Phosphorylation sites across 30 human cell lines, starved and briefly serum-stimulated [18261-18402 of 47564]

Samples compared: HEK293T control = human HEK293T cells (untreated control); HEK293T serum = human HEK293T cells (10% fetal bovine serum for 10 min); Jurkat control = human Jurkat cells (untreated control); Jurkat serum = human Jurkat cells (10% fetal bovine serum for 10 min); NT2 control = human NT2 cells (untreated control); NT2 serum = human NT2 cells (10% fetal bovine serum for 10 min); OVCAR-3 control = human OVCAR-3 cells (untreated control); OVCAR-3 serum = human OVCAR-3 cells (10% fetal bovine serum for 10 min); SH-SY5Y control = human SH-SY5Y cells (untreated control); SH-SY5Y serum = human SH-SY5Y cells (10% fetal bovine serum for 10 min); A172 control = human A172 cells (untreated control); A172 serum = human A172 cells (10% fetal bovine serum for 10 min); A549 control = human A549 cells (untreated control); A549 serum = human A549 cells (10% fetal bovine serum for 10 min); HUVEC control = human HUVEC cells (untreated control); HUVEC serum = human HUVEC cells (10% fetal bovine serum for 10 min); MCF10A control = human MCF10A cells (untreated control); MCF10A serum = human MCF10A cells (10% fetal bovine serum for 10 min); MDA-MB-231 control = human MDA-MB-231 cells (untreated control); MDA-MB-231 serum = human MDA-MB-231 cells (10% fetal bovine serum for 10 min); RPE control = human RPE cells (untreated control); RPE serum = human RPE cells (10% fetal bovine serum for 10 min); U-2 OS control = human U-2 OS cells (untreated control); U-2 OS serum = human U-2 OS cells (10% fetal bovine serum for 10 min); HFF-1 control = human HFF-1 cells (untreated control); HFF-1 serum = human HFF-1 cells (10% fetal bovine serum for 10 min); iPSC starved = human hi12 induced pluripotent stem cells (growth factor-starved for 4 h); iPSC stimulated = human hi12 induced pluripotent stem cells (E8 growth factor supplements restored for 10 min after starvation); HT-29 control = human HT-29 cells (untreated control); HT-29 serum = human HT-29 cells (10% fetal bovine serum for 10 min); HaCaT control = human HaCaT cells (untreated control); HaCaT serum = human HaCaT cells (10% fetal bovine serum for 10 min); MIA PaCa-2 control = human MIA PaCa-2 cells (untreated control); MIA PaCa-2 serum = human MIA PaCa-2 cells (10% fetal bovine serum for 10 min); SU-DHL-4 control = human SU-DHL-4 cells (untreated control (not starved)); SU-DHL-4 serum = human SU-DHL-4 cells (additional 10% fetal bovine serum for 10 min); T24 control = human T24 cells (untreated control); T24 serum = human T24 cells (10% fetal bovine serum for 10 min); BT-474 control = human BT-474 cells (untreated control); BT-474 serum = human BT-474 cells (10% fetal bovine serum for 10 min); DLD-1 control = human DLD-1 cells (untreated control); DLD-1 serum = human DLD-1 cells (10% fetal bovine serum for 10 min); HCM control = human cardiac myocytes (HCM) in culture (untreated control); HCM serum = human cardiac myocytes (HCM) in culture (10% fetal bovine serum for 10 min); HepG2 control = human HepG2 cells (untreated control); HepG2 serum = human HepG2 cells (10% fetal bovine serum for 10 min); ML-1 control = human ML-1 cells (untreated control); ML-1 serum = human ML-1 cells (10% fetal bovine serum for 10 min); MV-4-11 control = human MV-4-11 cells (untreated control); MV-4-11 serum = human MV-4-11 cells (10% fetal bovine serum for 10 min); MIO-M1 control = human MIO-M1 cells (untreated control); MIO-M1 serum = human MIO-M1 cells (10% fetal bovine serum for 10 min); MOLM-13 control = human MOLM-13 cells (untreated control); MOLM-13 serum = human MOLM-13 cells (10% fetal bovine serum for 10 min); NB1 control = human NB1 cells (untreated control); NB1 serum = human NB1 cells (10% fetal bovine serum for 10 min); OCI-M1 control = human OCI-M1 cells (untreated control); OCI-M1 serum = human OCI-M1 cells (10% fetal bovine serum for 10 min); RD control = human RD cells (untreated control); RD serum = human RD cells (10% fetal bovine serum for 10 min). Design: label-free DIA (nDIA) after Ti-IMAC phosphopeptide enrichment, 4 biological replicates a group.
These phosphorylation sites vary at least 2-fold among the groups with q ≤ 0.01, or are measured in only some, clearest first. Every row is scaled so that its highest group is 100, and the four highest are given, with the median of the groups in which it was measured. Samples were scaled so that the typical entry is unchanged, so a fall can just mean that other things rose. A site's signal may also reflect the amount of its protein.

ADGRB1 S1554 (Adhesion G protein-coupled receptor B1) [O14514]: U-2 OS serum (100), U-2 OS control (59), NB1 control (45), NB1 serum (35), median of 12 (17); OSR1 S157 (Protein odd-skipped-related 1) [Q8TAX0]: MIA PaCa-2 control (100), MIA PaCa-2 serum (78), A172 control (37), RPE control (36), median of 12 (7); TAF10 T48 (Transcription initiation factor TFIID subunit 10) [Q12962]: NB1 control (100), SH-SY5Y control (93), NB1 serum (70), NT2 serum (65), median of 50 (20); CAD S1938 (Multifunctional protein CAD) [P27708]: SU-DHL-4 control (100), SU-DHL-4 serum (90), HCM control (76), NB1 serum (74), median of 60 (33); PRUNE2 S1789 (Protein prune homolog 2) [Q8WUY3]: HCM control (100), NB1 control (75), MIO-M1 control (74), MIO-M1 serum (40), median of 18 (18); NCOA3 S1330 (Nuclear receptor coactivator 3) [Q9Y6Q9]: BT-474 control (100), BT-474 serum (96), MCF10A control (82), HaCaT control (55), median of 60 (19); MTOR S2448 (Serine/threonine-protein kinase mTOR) [P42345]: MCF10A serum (100), MCF10A control (70), A549 serum (67), A549 control (66), median of 60 (36); HSP90AB1 S482 (Heat shock protein HSP 90-beta) [P08238]: MOLM-13 serum (100), iPSC starved (87), iPSC stimulated (79), MOLM-13 control (71), median of 50 (36); TCOF1 T1358 (Treacle protein) [Q13428]: iPSC starved (100), HEK293T control (66), iPSC stimulated (65), HaCaT control (63), median of 52 (26); KAT7 S164 (Histone acetyltransferase KAT7) [O95251]: Jurkat control (100), Jurkat serum (82), HEK293T control (58), SH-SY5Y control (53), median of 42 (12); WDTC1 S511 (WD and tetratricopeptide repeats protein 1) [Q8N5D0]: MCF10A control (100), MCF10A serum (67), RPE control (59), ML-1 control (49), median of 60 (21); PTGER2 S240 (Prostaglandin E2 receptor EP2 subtype) [P43116]: SH-SY5Y serum (100), SH-SY5Y control (91), HCM control (32), MOLM-13 control (24), median of 12 (16); ZFP36L2 S57 (mRNA decay activator protein ZFP36L2) [P47974]: MCF10A control (100), HCM control (98), MIO-M1 serum (76), MCF10A serum (74), median of 60 (19); PITPNM3 S343 (Membrane-associated phosphatidylinositol transfer protein 3) [Q9BZ71]: MCF10A control (100), MCF10A serum (66), HaCaT control (48), HaCaT serum (38), median of 22 (11); ELF2 S185 (ETS-related transcription factor Elf-2) [Q15723]: T24 control (100), HT-29 serum (99), HT-29 control (90), SH-SY5Y control (86), median of 60 (29); ABCB6 S61 (ATP-binding cassette sub-family B member 6) [Q9NP58]: NB1 control (100), NB1 serum (97), HepG2 serum (27), HepG2 control (16), median of 14 (7); ABL2 S820 (Tyrosine-protein kinase ABL2) [P42684]: Jurkat control (100), NB1 serum (73), NB1 control (48), SU-DHL-4 serum (42), median of 16 (24); RCSD1 S216 (CapZ-interacting protein) [Q6JBY9]: MV-4-11 serum (100), MV-4-11 control (93), Jurkat control (86), Jurkat serum (77), median of 14 (56); CDC42EP1 Y130 (Cdc42 effector protein 1) [Q00587]: HCM serum (100), DLD-1 control (96), ML-1 serum (86), ML-1 control (78), median of 18 (19); C2CD2L S623 (Phospholipid transfer protein C2CD2L) [O14523]: Jurkat control (100), OCI-M1 serum (82), Jurkat serum (74), OCI-M1 control (62), median of 14 (21); CLASP2 S644 (CLIP-associating protein 2) [O75122]: MCF10A serum (100), MCF10A control (50), A549 serum (47), A549 control (43), median of 44 (16).
HTT S432 (Huntingtin) [P42858]: SU-DHL-4 control (100), SU-DHL-4 serum (96), HT-29 control (90), MV-4-11 serum (86), median of 60 (30); FGD1 S365 (FYVE, RhoGEF and PH domain-containing protein 1) [P98174]: HCM serum (100), MCF10A serum (83), HFF-1 serum (67), HCM control (67), median of 46 (22); HUWE1 S3127 (E3 ubiquitin-protein ligase HUWE1) [Q7Z6Z7]: OVCAR-3 control (100), HaCaT control (98), NT2 control (95), DLD-1 serum (89), median of 60 (47); MYO9B S1267 (Unconventional myosin-IXb) [Q13459]: HFF-1 control (100), HUVEC control (92), A172 control (65), RPE control (63), median of 60 (26); STARD3NL S27 (STARD3 N-terminal-like protein) [O95772]: U-2 OS serum (100), HCM serum (84), ML-1 serum (80), MIO-M1 serum (78), median of 32 (13); CEP97 S308 (Centrosomal protein of 97 kDa) [Q8IW35]: U-2 OS control (100), T24 serum (98), T24 control (85), U-2 OS serum (78), median of 60 (27); BAP1 S583 (Ubiquitin carboxyl-terminal hydrolase BAP1) [Q92560]: U-2 OS serum (100), DLD-1 control (83), MDA-MB-231 control (76), DLD-1 serum (75), median of 8 (61); UBE2D3 S83 (Ubiquitin-conjugating enzyme E2 D3) [P61077]: MCF10A control (100), MCF10A serum (85), DLD-1 control (76), MOLM-13 serum (63), median of 54 (18); LIMCH1 S875 (LIM and calponin homology domains-containing protein 1) [Q9UPQ0]: NB1 serum (100), ML-1 serum (74), RPE serum (74), MCF10A serum (70), median of 38 (17); ETS2 S310 (Protein C-ets-2) [P15036]: MOLM-13 control (100), OCI-M1 control (63), MOLM-13 serum (57), OCI-M1 serum (56), median of 14 (20); DEAF1 T312 (Deformed epidermal autoregulatory factor 1 homolog) [O75398]: DLD-1 serum (100), T24 control (93), MOLM-13 control (93), MOLM-13 serum (89), median of 42 (39); ZNF574 S717 (Zinc finger protein 574) [Q6ZN55]: OCI-M1 control (100), HT-29 control (73), HT-29 serum (66), MOLM-13 control (52), median of 36 (7); ABCC5 S14 (ATP-binding cassette sub-family C member 5) [O15440]: HaCaT control (100), BT-474 serum (88), HaCaT serum (77), BT-474 control (63), median of 42 (18); RTN4 S181 (Reticulon-4) [Q9NQC3]: HCM control (100), HCM serum (95), HFF-1 control (91), HUVEC control (82), median of 60 (28); RGPD4 S128 (RanBP2-like and GRIP domain-containing protein 4) [Q7Z3J3]: NT2 control (100), DLD-1 control (90), SU-DHL-4 control (86), iPSC starved (86), median of 46 (41); ARHGAP11A S675 (Rho GTPase-activating protein 11A) [Q6P4F7]: A549 control (100), SH-SY5Y serum (98), SH-SY5Y control (87), iPSC starved (83), median of 50 (22); MIGA2 S116 (Mitoguardin 2) [Q7L4E1]: HaCaT control (100), BT-474 control (87), Jurkat control (83), HaCaT serum (82), median of 26 (7); MARK2 S493 (Serine/threonine-protein kinase MARK2) [Q7KZI7]: BT-474 serum (100), OVCAR-3 serum (91), BT-474 control (85), OVCAR-3 control (79), median of 52 (14); KIAA1614 S1028 (Uncharacterized protein KIAA1614) [Q5VZ46]: HFF-1 control (100), HFF-1 serum (55), MIO-M1 control (24), MIO-M1 serum (23), median of 16 (12); PTPN1 S50 (Tyrosine-protein phosphatase non-receptor type 1) [P18031]: HUVEC control (100), MIO-M1 control (94), HepG2 control (77), BT-474 control (74), median of 60 (21); PTK2 S890 (Focal adhesion kinase 1) [Q05397]: HUVEC control (100), HFF-1 control (97), RPE control (72), ML-1 control (66), median of 44 (20).
NSD2 S407 (Histone-lysine N-methyltransferase NSD2) [O96028]: DLD-1 serum (100), MIO-M1 serum (59), OVCAR-3 serum (49), U-2 OS serum (40), median of 36 (4); CANX S81 (Calnexin) [P27824]: ML-1 serum (100), ML-1 control (88), BT-474 control (74), HepG2 control (63), median of 22 (15); HJURP S595 (Holliday junction recognition protein) [Q8NCD3]: Jurkat serum (100), Jurkat control (87), DLD-1 control (74), MV-4-11 serum (72), median of 54 (31); PKM S100 (Pyruvate kinase PKM) [P14618]: RPE control (100), MIO-M1 control (95), HCM control (92), ML-1 control (89), median of 60 (32); AHDC1 S1095 (Transcription factor Gibbin) [Q5TGY3]: RD control (100), NT2 control (89), NT2 serum (66), RD serum (64), median of 38 (27); CAPRIN1 S307 (Caprin-1) [Q14444]: HCM serum (100), iPSC stimulated (79), iPSC starved (78), NT2 control (69), median of 60 (34); CRACDL S356 (CRACD-like protein) [Q6NV74]: BT-474 serum (100), BT-474 control (90), OVCAR-3 control (14), OVCAR-3 serum (12), median of 20 (4); CHEK1 S301 (Serine/threonine-protein kinase Chk1) [O14757]: OCI-M1 serum (100), NT2 control (94), OCI-M1 control (93), NT2 serum (93), median of 56 (28); TSC1 S584 (Hamartin) [Q92574]: RD control (100), SU-DHL-4 serum (91), RD serum (88), MIO-M1 control (88), median of 30 (14); MTCL1 T315 (Microtubule cross-linking factor 1) [Q9Y4B5]: HCM serum (100), T24 serum (74), T24 control (64), HCM control (48), median of 44 (18); ETV6 T18 (Transcription factor ETV6) [P41212]: MV-4-11 serum (100), MV-4-11 control (100), MOLM-13 control (85), MOLM-13 serum (82), median of 58 (24); DIP2C S5 (Disco-interacting protein 2 homolog C) [Q9Y2E4]: MIO-M1 control (100), A172 control (91), A172 serum (66), HFF-1 control (56), median of 32 (18); PTK2 S887 (Focal adhesion kinase 1) [Q05397]: HUVEC control (100), HFF-1 control (97), RPE control (72), ML-1 control (66), median of 44 (20); CARD9 S435 (Caspase recruitment domain-containing protein 9) [Q9H257]: MV-4-11 serum (100), MV-4-11 control (63), HT-29 serum (15), HT-29 control (14), median of 12 (2); BUB1 S307 (Mitotic checkpoint serine/threonine-protein kinase BUB1) [O43683]: OCI-M1 serum (100), OCI-M1 control (99), MOLM-13 control (59), RD serum (59), median of 24 (16); NAB1 S183 (NGFI-A-binding protein 1) [Q13506]: MCF10A control (100), OVCAR-3 serum (98), MCF10A serum (98), OVCAR-3 control (95), median of 60 (26); FBXL7 S90 (F-box/LRR-repeat protein 7) [Q9UJT9]: HFF-1 serum (100), HCM control (69), HFF-1 control (65), SH-SY5Y control (65), median of 28 (30); PAK2 S141 (Serine/threonine-protein kinase PAK 2) [Q13177]: HFF-1 serum (100), HFF-1 control (94), HUVEC serum (78), HUVEC control (77), median of 60 (31); ALMS1 S2665 (Centrosome-associated protein ALMS1) [Q8TCU4]: SH-SY5Y control (100), SH-SY5Y serum (97), NT2 control (93), HEK293T control (89), median of 36 (19); EIF3A S492 (Eukaryotic translation initiation factor 3 subunit A) [Q14152]: HT-29 control (100), HT-29 serum (97), HCM control (84), OCI-M1 control (83), median of 60 (52); PAK2 T134 (Serine/threonine-protein kinase PAK 2) [Q13177]: HUVEC serum (100), HUVEC control (99), MIA PaCa-2 serum (75), MIA PaCa-2 control (65), median of 50 (16).
DYRK2 S48 (Dual specificity tyrosine-phosphorylation-regulated kinase 2) [Q92630]: HaCaT control (100), SH-SY5Y control (96), SH-SY5Y serum (90), HT-29 control (87), median of 60 (28); P3H1 S418 (Prolyl 3-hydroxylase 1) [Q32P28]: RPE control (100), RPE serum (63), HFF-1 control (58), HCM control (48), median of 22 (30); NUSAP1 T349 (Nucleolar and spindle-associated protein 1) [Q9BXS6]: OCI-M1 control (100), HaCaT control (95), OCI-M1 serum (95), NB1 control (79), median of 56 (41); RRP12 S118 (RRP12-like protein) [Q5JTH9]: HEK293T serum (100), MDA-MB-231 serum (76), HEK293T control (57), MDA-MB-231 control (50), median of 18 (23); NF1 T2565 (Neurofibromin) [P21359]: HT-29 control (100), HT-29 serum (96), HFF-1 control (87), RPE control (86), median of 56 (30); LARP4B T518 (La-related protein 4B) [Q92615]: MIA PaCa-2 control (100), MIA PaCa-2 serum (87), MCF10A control (81), A549 control (77), median of 22 (51); TANC2 S235 (Protein TANC2) [Q9HCD6]: HFF-1 control (100), MCF10A control (82), HUVEC control (81), U-2 OS control (69), median of 30 (32); ADD3 S442 (Gamma-adducin) [Q9UEY8]: HCM serum (100), HCM control (76), HFF-1 serum (74), RD serum (54), median of 54 (16); TRAPPC9 S569 (Trafficking protein particle complex subunit 9) [Q96Q05]: NB1 serum (100), NB1 control (42), ML-1 serum (16), SH-SY5Y control (16), median of 26 (3); MBD1 S465 (Methyl-CpG-binding domain protein 1) [Q9UIS9]: SU-DHL-4 control (100), SU-DHL-4 serum (88), MCF10A control (78), MCF10A serum (78), median of 28 (34); NACA S1977 (Nascent polypeptide-associated complex subunit alpha, muscle-specific form) [E9PAV3]: OVCAR-3 serum (100), HEK293T serum (85), OCI-M1 serum (57), HEK293T control (55), median of 38 (13); TNS2 S481 (Tensin-2) [Q63HR2]: HFF-1 serum (100), HFF-1 control (95), ML-1 control (30), RPE control (26), median of 20 (4); APC S2533 (Adenomatous polyposis coli protein) [P25054]: OVCAR-3 control (100), OVCAR-3 serum (88), HEK293T control (65), SH-SY5Y control (58), median of 54 (18); GORASP1 T216 (Golgi reassembly-stacking protein 1) [Q9BQQ3]: HepG2 serum (100), HepG2 control (91), HUVEC control (81), HCM control (71), median of 54 (14); SYNPO S235 (Synaptopodin) [Q8N3V7]: SH-SY5Y control (100), SH-SY5Y serum (94), MIO-M1 serum (35), MIO-M1 control (34), median of 14 (6); ACLY S663 (ATP-citrate synthase) [P53396]: SU-DHL-4 control (100), SU-DHL-4 serum (81), iPSC starved (74), A549 control (61), median of 56 (21); KBTBD11 S310 (Kelch repeat and BTB domain-containing protein 11) [O94819]: SH-SY5Y control (100), MV-4-11 control (100), MOLM-13 control (97), SH-SY5Y serum (89), median of 22 (17); ARHGAP17 S676 (Rho GTPase-activating protein 17) [Q68EM7]: HFF-1 control (100), HFF-1 serum (85), HUVEC control (74), HUVEC serum (70), median of 60 (24); EHMT1 S1004 (Histone-lysine N-methyltransferase EHMT1) [Q9H9B1]: MOLM-13 serum (100), MOLM-13 control (94), SU-DHL-4 control (93), SU-DHL-4 serum (58), median of 56 (15); CSNK2A2 S333 (Casein kinase II subunit alpha') [P19784]: HepG2 control (100), ML-1 control (80), ML-1 serum (71), HepG2 serum (71), median of 18 (35); HTT S1179 (Huntingtin) [P42858]: NB1 control (100), SH-SY5Y serum (91), HEK293T control (80), SH-SY5Y control (80), median of 58 (16).
AHNAK2 S3955 (Protein AHNAK2) [Q8IVF2]: HCM control (100), HCM serum (31), HaCaT control (22), RPE control (15), median of 26 (5); WDR13 S74 (WD repeat-containing protein 13) [Q9H1Z4]: HT-29 serum (100), HT-29 control (80), BT-474 control (60), MCF10A control (50), median of 34 (12); PABIR1 S276 (PPP2R1A-PPP2R2A-interacting phosphatase regulator 1) [Q96E09]: HFF-1 serum (100), HEK293T control (99), MDA-MB-231 control (96), HaCaT control (96), median of 60 (45); HIP1R S1017 (Huntingtin-interacting protein 1-related protein) [O75146]: OVCAR-3 control (100), HT-29 control (77), OVCAR-3 serum (76), RD serum (75), median of 34 (33); PRPF6 T266 (Pre-mRNA-processing factor 6) [O94906]: NB1 control (100), SH-SY5Y control (100), NB1 serum (99), ML-1 serum (98), median of 60 (55); BEGAIN S534 (Brain-enriched guanylate kinase-associated protein) [Q9BUH8]: NB1 control (100), NB1 serum (67), SH-SY5Y control (19), MOLM-13 serum (13), median of 14 (6); EPHB3 Y600 (Ephrin type-B receptor 3) [P54753]: HaCaT control (100), HaCaT serum (89), MCF10A control (61), HT-29 serum (35), median of 16 (19); TMEM209 S222 (Transmembrane protein 209) [Q96SK2]: MV-4-11 control (100), MOLM-13 serum (73), U-2 OS control (62), Jurkat control (59), median of 40 (21); SLC1A5 S9 (Neutral amino acid transporter B(0)) [Q15758]: HaCaT control (100), HaCaT serum (98), HT-29 control (91), HT-29 serum (87), median of 46 (21); EIF2S2 S13 (Eukaryotic translation initiation factor 2 subunit 2) [P20042]: HCM control (100), HCM serum (83), OVCAR-3 control (33), SH-SY5Y control (28), median of 10 (23); TONSL T773 (Tonsoku-like protein) [Q96HA7]: iPSC stimulated (100), DLD-1 serum (90), MOLM-13 serum (85), DLD-1 control (84), median of 46 (26); RBM14 S623 (RNA-binding protein 14) [Q96PK6]: SU-DHL-4 control (100), MV-4-11 control (63), SU-DHL-4 serum (61), MOLM-13 control (58), median of 60 (11); FGD5 S703 (FYVE, RhoGEF and PH domain-containing protein 5) [Q6ZNL6]: HUVEC serum (100), HUVEC control (94), NT2 control (17), NT2 serum (17), median of 10 (6); PHF11 S5 (PHD finger protein 11) [Q9UIL8]: SU-DHL-4 control (100), Jurkat control (96), SU-DHL-4 serum (87), Jurkat serum (84), median of 38 (22); HSPA8 S541 (Heat shock cognate 71 kDa protein) [P11142]: MCF10A control (100), BT-474 serum (88), BT-474 control (83), DLD-1 control (80), median of 60 (25); ACIN1 S328 (Apoptotic chromatin condensation inducer in the nucleus) [Q9UKV3]: SU-DHL-4 control (100), SU-DHL-4 serum (75), Jurkat control (32), MIA PaCa-2 serum (31), median of 38 (9); NOC2L S56 (Nucleolar complex protein 2 homolog) [Q9Y3T9]: SU-DHL-4 control (100), NT2 control (98), HaCaT control (90), NT2 serum (86), median of 60 (30); CDKN2AIP T346 (CDKN2A-interacting protein) [Q9NXV6]: BT-474 serum (100), OCI-M1 control (87), OCI-M1 serum (83), BT-474 control (66), median of 18 (31); ZFPM1 S384 (Zinc finger protein ZFPM1) [Q8IX07]: OCI-M1 serum (100), OCI-M1 control (97), SH-SY5Y serum (13), SH-SY5Y control (12), median of 14 (3); IBTK S1116 (Inhibitor of Bruton tyrosine kinase) [Q9P2D0]: A549 serum (100), MIA PaCa-2 serum (93), MCF10A serum (89), MCF10A control (88), median of 58 (23); SASH1 S614 (SAM and SH3 domain-containing protein 1) [O94885]: HUVEC serum (100), HUVEC control (68), MOLM-13 serum (38), HFF-1 serum (35), median of 34 (4).
ETV6 S22 (Transcription factor ETV6) [P41212]: MV-4-11 serum (100), MV-4-11 control (100), MOLM-13 control (85), MOLM-13 serum (82), median of 58 (24); SH3KBP1 S436 (SH3 domain-containing kinase-binding protein 1) [Q96B97]: MDA-MB-231 control (100), Jurkat serum (70), MDA-MB-231 serum (68), MV-4-11 control (68), median of 38 (17); TRIM28 S50 (Transcription intermediary factor 1-beta) [Q13263]: HT-29 control (100), MV-4-11 serum (100), iPSC starved (99), MV-4-11 control (91), median of 60 (24); ANAPC2 S534 (Anaphase-promoting complex subunit 2) [Q9UJX6]: DLD-1 serum (100), DLD-1 control (100), HepG2 serum (80), A549 serum (72), median of 56 (47); HSPA1A S631 (Heat shock 70 kDa protein 1A) [P0DMV8]: HaCaT control (100), HaCaT serum (94), HEK293T control (79), OVCAR-3 control (67), median of 16 (26); ZXDB T753 (Zinc finger X-linked protein ZXDB) [P98169]: U-2 OS serum (100), U-2 OS control (45), BT-474 serum (35), DLD-1 serum (31), median of 26 (7); DENND4C S1248 (DENN domain-containing protein 4C) [Q5VZ89]: OVCAR-3 serum (100), OVCAR-3 control (100), DLD-1 control (53), RPE control (50), median of 42 (18); PANK4 S393 (4'-phosphopantetheine phosphatase) [Q9NVE7]: DLD-1 control (100), DLD-1 serum (95), HUVEC serum (95), OCI-M1 serum (81), median of 54 (37); RING1 S140 (E3 ubiquitin-protein ligase RING1) [Q06587]: MV-4-11 serum (100), MV-4-11 control (85), Jurkat control (69), Jurkat serum (57), median of 18 (20); SRSF8 S2 (Serine/arginine-rich splicing factor 8) [Q9BRL6]: DLD-1 control (100), Jurkat serum (96), HEK293T serum (91), Jurkat control (90), median of 38 (21); UTP14A S81 (U3 small nucleolar RNA-associated protein 14 homolog A) [Q9BVJ6]: HEK293T control (100), OCI-M1 control (93), Jurkat control (91), HEK293T serum (84), median of 52 (41); AKAP6 S1073 (A-kinase anchor protein 6) [Q13023]: RD serum (100), RD control (94), NB1 serum (49), NB1 control (48), median of 12 (13); WASHC2A S787 (WASH complex subunit 2A) [Q641Q2]: OCI-M1 serum (100), OCI-M1 control (97), MOLM-13 serum (65), MOLM-13 control (62), median of 50 (19); SRP19 S135 (Signal recognition particle 19 kDa protein) [P09132]: T24 control (100), OVCAR-3 control (92), Jurkat control (72), T24 serum (58), median of 22 (4); SYNRG S580 (Synergin gamma) [Q9UMZ2]: NB1 control (100), NB1 serum (98), BT-474 serum (62), Jurkat control (51), median of 60 (25); CCDC8 S273 (Coiled-coil domain-containing protein 8) [Q9H0W5]: ML-1 serum (100), ML-1 control (88), HEK293T serum (83), HFF-1 serum (71), median of 24 (22); ARVCF S602 (Splicing regulator ARVCF) [O00192]: HUVEC control (100), HT-29 control (77), HUVEC serum (70), HT-29 serum (67), median of 32 (6); TANC2 S1722 (Protein TANC2) [Q9HCD6]: ML-1 control (100), ML-1 serum (72), BT-474 control (47), HEK293T control (35), median of 32 (9); PRKCA S241 (Protein kinase C alpha type) [P17252]: MOLM-13 serum (100), MOLM-13 control (78), MV-4-11 serum (52), MV-4-11 control (27), median of 12 (9); PPP1R18 S224 (Phostensin) [Q6NYC8]: HCM serum (100), HUVEC control (93), HUVEC serum (92), HFF-1 control (87), median of 60 (32); MN1 S697 (Transcriptional activator MN1) [Q10571]: RPE serum (100), RPE control (50), U-2 OS serum (26), HFF-1 serum (19), median of 12 (6).
KDM2B S445 (Lysine-specific demethylase 2B) [Q8NHM5]: NT2 control (100), NT2 serum (93), iPSC stimulated (90), iPSC starved (89), median of 60 (14); SPAST S597 (Spastin) [Q9UBP0]: SU-DHL-4 control (100), SU-DHL-4 serum (81), MV-4-11 control (55), MV-4-11 serum (54), median of 58 (11); N4BP1 S288 (NEDD4-binding protein 1) [O75113]: HaCaT serum (100), HaCaT control (82), MIA PaCa-2 serum (82), MIA PaCa-2 control (66), median of 16 (7); DRAP1 S89 (Dr1-associated corepressor) [Q14919]: MV-4-11 serum (100), OCI-M1 serum (80), OCI-M1 control (70), U-2 OS serum (64), median of 18 (20); INVS S318 (Inversin) [Q9Y283]: MOLM-13 serum (100), MOLM-13 control (92), HCM control (50), RD serum (49), median of 10 (34); RPS6KC1 S449 (Ribosomal protein S6 kinase delta-1) [Q96S38]: NB1 serum (100), NB1 control (86), MIO-M1 serum (19), MDA-MB-231 control (18), median of 16 (12); USP8 S160 (Ubiquitin carboxyl-terminal hydrolase 8) [P40818]: iPSC stimulated (100), OVCAR-3 control (83), OVCAR-3 serum (81), iPSC starved (76), median of 38 (17); OSBPL10 S235 (Oxysterol-binding protein-related protein 10) [Q9BXB5]: NT2 control (100), iPSC starved (90), iPSC stimulated (79), NT2 serum (65), median of 8 (8); CDC23 T596 (Cell division cycle protein 23 homolog) [Q9UJX2]: SH-SY5Y control (100), SH-SY5Y serum (72), HEK293T control (69), Jurkat control (62), median of 60 (27); DNM3 S769 (Dynamin-3) [Q9UQ16]: HT-29 serum (100), MCF10A control (84), HT-29 control (81), MDA-MB-231 control (77), median of 14 (8); YTHDC1 S120 (YTH domain-containing protein 1) [Q96MU7]: HEK293T control (100), HEK293T serum (95), SU-DHL-4 serum (93), SH-SY5Y serum (93), median of 54 (32); PRRC1 S209 (Protein PRRC1) [Q96M27]: ML-1 control (100), ML-1 serum (100), U-2 OS serum (87), DLD-1 control (83), median of 34 (22); HIRIP3 T84 (HIRA-interacting protein 3) [Q9BW71]: SU-DHL-4 control (100), Jurkat control (99), SU-DHL-4 serum (85), MV-4-11 control (81), median of 58 (27); VIRMA T184 (Protein virilizer homolog) [Q69YN4]: MOLM-13 serum (100), MOLM-13 control (81), OCI-M1 serum (55), MIA PaCa-2 control (48), median of 52 (10); ACACA S5 (Acetyl-CoA carboxylase 1) [Q13085]: BT-474 serum (100), MCF10A serum (98), BT-474 control (86), HT-29 serum (78), median of 60 (25); TCOF1 S446 (Treacle protein) [Q13428]: HaCaT control (100), SU-DHL-4 control (98), HaCaT serum (85), SU-DHL-4 serum (69), median of 52 (13).